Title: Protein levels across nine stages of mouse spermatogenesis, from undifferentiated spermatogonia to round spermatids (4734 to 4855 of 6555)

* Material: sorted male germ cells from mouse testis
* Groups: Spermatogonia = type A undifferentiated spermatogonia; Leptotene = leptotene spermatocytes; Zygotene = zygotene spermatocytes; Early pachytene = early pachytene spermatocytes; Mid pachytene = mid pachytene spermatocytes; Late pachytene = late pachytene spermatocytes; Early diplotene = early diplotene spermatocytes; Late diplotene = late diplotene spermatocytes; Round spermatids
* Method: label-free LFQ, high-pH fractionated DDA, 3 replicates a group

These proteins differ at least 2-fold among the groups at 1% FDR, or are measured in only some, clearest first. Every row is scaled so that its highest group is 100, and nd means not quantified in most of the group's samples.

gene,name,Spermatogonia,Leptotene,Zygotene,Early pachytene,Mid pachytene,Late pachytene,Early diplotene,Late diplotene,Round spermatids
Q9CRW3,UPF0538 protein C2orf76 homolog,21,17,15,8,13,17,42,56,100
Lum,Lumican,nd,100,34,37,27,19,nd,21,51
Faim,Fas apoptotic inhibitory molecule 1,37,96,81,100,81,92,93,88,79
Trim21,E3 ubiquitin-protein ligase TRIM21,100,4,nd,nd,nd,nd,nd,nd,nd
Smap2,Stromal membrane-associated protein 2,42,43,86,59,69,89,100,96,93
Snw1,SNW domain-containing protein 1,62,53,46,60,78,91,100,92,82
Ddx46,Probable ATP-dependent RNA helicase DDX46,71,67,49,52,71,81,92,100,99
Psmb3,Proteasome subunit beta type-3,81,83,40,45,62,81,87,100,84
Nectin2,Nectin-2,57,24,39,100,74,20,15,20,17
Sco2,"Protein SCO2 homolog, mitochondrial",78,61,77,60,36,47,85,100,81
Gpd1,"Glycerol-3-phosphate dehydrogenase [NAD(+)], cytoplasmic",nd,100,52,71,25,14,32,nd,43
Rab10,Ras-related protein Rab-10,71,53,100,87,49,43,37,48,52
Sgta,Small glutamine-rich tetratricopeptide repeat-containing protein alpha,100,42,30,35,41,20,42,55,83
Sap30bp,SAP30-binding protein,100,87,76,82,57,46,36,55,67
Map2k7,Dual specificity mitogen-activated protein kinase kinase 7,70,40,34,41,80,81,100,81,64
Bola2,BolA-like protein 2,61,43,33,31,39,41,100,76,73
Papola,Poly(A) polymerase alpha,61,45,75,76,98,100,81,85,88
Eif3d,Eukaryotic translation initiation factor 3 subunit D,89,69,54,49,72,84,81,95,100
Gtf2e1,General transcription factor IIE subunit 1,66,54,66,46,90,100,96,88,78
Rpl38,Large ribosomal subunit protein eL38,100,50,46,44,63,58,65,50,55
Dpp7,Dipeptidyl peptidase 2,51,55,100,94,12,5,27,nd,nd
Tubgcp5,Gamma-tubulin complex component 5,23,41,45,47,82,100,77,50,39
Cycs,"Cytochrome c, somatic",77,100,54,78,59,31,43,55,41
Zfyve1,Zinc finger FYVE domain-containing protein 1,100,98,68,79,43,40,51,34,44
Pggt1b,Geranylgeranyl transferase type-1 subunit beta,25,33,38,52,100,70,nd,58,51
Tmod2,Tropomodulin-2,100,18,21,14,nd,nd,nd,nd,70
Sh3gl2,Endophilin-A1,100,38,48,26,15,nd,nd,nd,18
Gnb1l,Guanine nucleotide-binding protein subunit beta-like protein 1,10,16,16,14,43,61,95,56,100
Col6a2,Collagen alpha-2(VI) chain,100,31,27,39,7,nd,nd,5,nd
Afg3l2,Mitochondrial inner membrane m-AAA protease component AFG3L2,53,48,82,100,70,71,76,79,69
Dennd10,DENN domain-containing protein 10,48,69,48,69,98,100,73,51,43
Uhrf2,E3 ubiquitin-protein ligase UHRF2,66,39,61,100,90,62,40,nd,21
Gtf2h5,General transcription factor IIH subunit 5,36,33,41,57,59,74,70,100,71
Mrpl24,Large ribosomal subunit protein uL24m,100,64,53,69,51,58,77,47,37
Slirp,"SRA stem-loop-interacting RNA-binding protein, mitochondrial",49,56,28,100,16,40,49,31,40
Heatr5b,HEAT repeat-containing protein 5B,45,61,100,99,83,78,95,86,82
C1galt1,Glycoprotein-N-acetylgalactosamine 3-beta-galactosyltransferase 1,13,nd,nd,nd,nd,nd,34,100,21
Prkx,cAMP-dependent protein kinase catalytic subunit PRKX,39,100,18,18,67,51,41,46,36
Pigu,GPI-anchor transamidase component PIGU,29,39,100,94,62,68,70,80,67
Efcab10,EF-hand calcium-binding domain-containing protein 10,nd,nd,nd,nd,nd,26,25,35,100
Mrrf,"Ribosome-recycling factor, mitochondrial",94,70,100,92,58,39,47,59,61
Golga5,Golgin subfamily A member 5,48,46,84,100,71,67,65,70,77
Zfp3,Zinc finger protein 3,45,100,54,35,22,39,82,36,51
Chml,Rab proteins geranylgeranyltransferase component A 2,100,nd,20,14,14,13,28,15,nd
Mbnl3,Muscleblind-like protein 3,16,100,61,26,nd,12,nd,nd,nd
Eef1d,Elongation factor 1-delta,100,79,55,48,62,61,48,51,57
Nup54,Nuclear pore complex protein Nup54,50,63,52,63,93,87,100,86,71
Rmdn2,Regulator of microtubule dynamics protein 2,100,22,32,35,11,13,nd,nd,29
Cdc34,Ubiquitin-conjugating enzyme E2 R1,56,67,52,38,32,38,50,40,100
Ric8a,Chaperone Ric-8A,81,53,36,27,58,67,53,100,91
Gnl1,Guanine nucleotide-binding protein-like 1,48,64,58,49,58,74,86,82,100
Klhl7,Kelch-like protein 7,18,36,58,100,63,48,20,32,34
Pik3ca,"Phosphatidylinositol 4,5-bisphosphate 3-kinase catalytic subunit alpha isoform",86,18,26,44,91,100,65,71,82
Kifc1,Kinesin-like protein KIFC1,52,58,94,100,87,68,52,69,47
Maip1,"m-AAA protease-interacting protein 1, mitochondrial",68,37,57,89,85,99,92,91,100
Rab14,Ras-related protein Rab-14,41,88,89,100,74,60,81,82,86
Ing4,Inhibitor of growth protein 4,55,34,32,45,41,65,62,100,45
Fastkd5,"FAST kinase domain-containing protein 5, mitochondrial",100,20,65,62,53,46,35,33,32
Natd1,Protein NATD1,100,35,22,35,60,48,31,23,21
Per1,Period circadian protein homolog 1,100,46,15,36,57,44,43,65,46
Uevld,Ubiquitin-conjugating enzyme E2 variant 3,55,97,100,97,100,71,66,28,46
Hsf1,Heat shock factor protein 1,17,30,57,45,62,94,100,83,99
Atxn1l,Ataxin-1-like,100,23,45,55,25,32,19,21,25
Dpf1,Zinc finger protein neuro-d4,27,100,63,20,13,nd,nd,nd,nd
Trappc11,Trafficking protein particle complex subunit 11,38,57,71,55,62,73,100,76,81
Kif5c,Kinesin heavy chain isoform 5C,78,35,26,42,59,55,66,100,83
Mettl2,tRNA N(3)-cytidine methyltransferase METTL2,71,100,52,60,34,27,26,27,32
Gpatch2,G patch domain-containing protein 2,19,nd,nd,25,16,40,55,100,75
Sipa1l2,Signal-induced proliferation-associated 1-like protein 2,9,8,25,52,86,100,98,47,41
Mrpl32,Large ribosomal subunit protein bL32m,42,46,nd,38,nd,100,nd,11,nd
Zdhhc21,Palmitoyltransferase ZDHHC21,24,24,26,45,64,92,76,100,61
Ints14,Integrator complex subunit 14,51,37,56,63,91,84,79,89,100
Vps29,Vacuolar protein sorting-associated protein 29,32,100,72,88,63,89,68,73,86
Pon2,Serum paraoxonase/arylesterase 2,100,nd,nd,14,nd,nd,37,77,83
Bnc1,Zinc finger protein basonuclin-1,100,21,9,4,nd,nd,nd,nd,nd
Hrob,Homologous recombination OB-fold protein,100,98,44,27,42,50,84,56,88
Tepsin,AP-4 complex accessory subunit Tepsin,39,42,48,35,53,98,100,89,92
Ptrhd1,Putative peptidyl-tRNA hydrolase PTRHD1,100,75,48,46,46,34,48,51,61
Phf6,PHD finger protein 6,100,33,46,26,nd,nd,nd,nd,99
Slc2a1,"Solute carrier family 2, facilitated glucose transporter member 1",44,15,54,100,50,42,31,49,54
Rabep1,Rab GTPase-binding effector protein 1,100,45,69,77,68,73,58,55,58
Eid2,EP300-interacting inhibitor of differentiation 2,38,22,nd,27,100,79,41,27,32
Idh3a,"Isocitrate dehydrogenase [NAD] subunit alpha, mitochondrial",45,62,100,97,86,84,93,82,66
Clock,Circadian locomoter output cycles protein kaput,72,81,100,74,32,31,nd,nd,28
Eif1a,Eukaryotic translation initiation factor 1A,100,80,72,45,45,49,51,64,75
Nckap1l,Nck-associated protein 1-like,100,6,nd,nd,nd,nd,nd,nd,nd
Cab39,Calcium-binding protein 39,62,52,55,47,64,69,84,77,100
Ilf2,Interleukin enhancer-binding factor 2,46,57,56,46,61,77,86,100,82
Mt2,Metallothionein-2,18,50,38,32,15,23,100,93,30
Rad51d,DNA repair protein RAD51 homolog 4,32,91,94,68,77,100,74,57,47
Ndufa13,NADH dehydrogenase [ubiquinone] 1 alpha subcomplex subunit 13,62,45,59,81,89,88,83,100,95
Fbxo6,F-box only protein 6,40,59,48,81,100,71,61,41,55
Cacna1h,Voltage-dependent T-type calcium channel subunit alpha-1H,nd,nd,nd,nd,nd,18,88,100,62
Mfap1b/Mfap1a,Microfibrillar-associated protein 1B,56,58,44,52,100,98,90,99,86
Eefsec,Selenocysteine-specific elongation factor,44,73,63,61,91,100,84,83,81
Fancg,Fanconi anemia group G protein homolog,69,67,36,36,60,100,86,95,68
Tex15,Testis-expressed protein 15,24,100,90,17,nd,nd,nd,nd,62
Cbl,E3 ubiquitin-protein ligase CBL,69,47,47,62,100,79,63,53,50
Ap4e1,AP-4 complex subunit epsilon-1,28,59,70,67,69,100,72,46,51
Mrps27,Small ribosomal subunit protein mS27,100,64,97,93,59,39,51,61,50
Arl6ip6,ADP-ribosylation factor-like protein 6-interacting protein 6,55,44,62,48,nd,23,56,100,75
Stk10,Serine/threonine-protein kinase 10,100,78,19,19,9,10,nd,24,14
Aspm,Abnormal spindle-like microcephaly-associated protein homolog,53,43,75,97,99,100,81,65,32
Tram1,Translocating chain-associated membrane protein 1,35,100,73,75,8,14,37,41,14
Cdk19,Cyclin-dependent kinase 19,35,nd,nd,nd,nd,10,22,9,100
Pxk,PX domain-containing protein kinase-like protein,63,22,23,nd,35,58,68,71,100
Ywhae,14-3-3 protein epsilon,47,64,48,53,77,82,100,98,95
Ap5z1,AP-5 complex subunit zeta-1,43,47,44,32,55,87,98,100,90
Cnn1,Calponin-1,nd,100,43,59,21,nd,nd,nd,31
Ipo13,Importin-13,42,40,64,52,40,51,58,64,100
Hmgb2,High mobility group protein B2,44,94,85,76,74,69,100,92,72
Inpp1,Inositol polyphosphate 1-phosphatase,100,26,57,35,33,29,69,63,90
Gtf2a1,Transcription initiation factor IIA subunit 1,19,48,31,53,59,92,100,72,47
Nek9,Serine/threonine-protein kinase Nek9,54,41,83,89,93,100,70,66,85
Atp6v0d1,V-type proton ATPase subunit d 1,39,66,100,96,65,46,40,39,43
Chp1,Calcineurin B homologous protein 1,96,59,100,96,49,39,20,28,45
Gabarap/Gabarapl1,Gamma-aminobutyric acid receptor-associated protein,32,35,44,63,68,53,83,84,100
Renbp,N-acylglucosamine 2-epimerase,97,33,9,31,39,nd,100,3,nd
Mynn,Myoneurin,44,28,71,100,59,76,66,62,26
Eprs1,Bifunctional glutamate/proline--tRNA ligase,76,100,78,64,61,56,49,49,59
Caap1,Caspase activity and apoptosis inhibitor 1,57,67,100,93,52,59,40,34,42
Ddx20,Probable ATP-dependent RNA helicase DDX20,73,60,58,58,62,57,48,46,100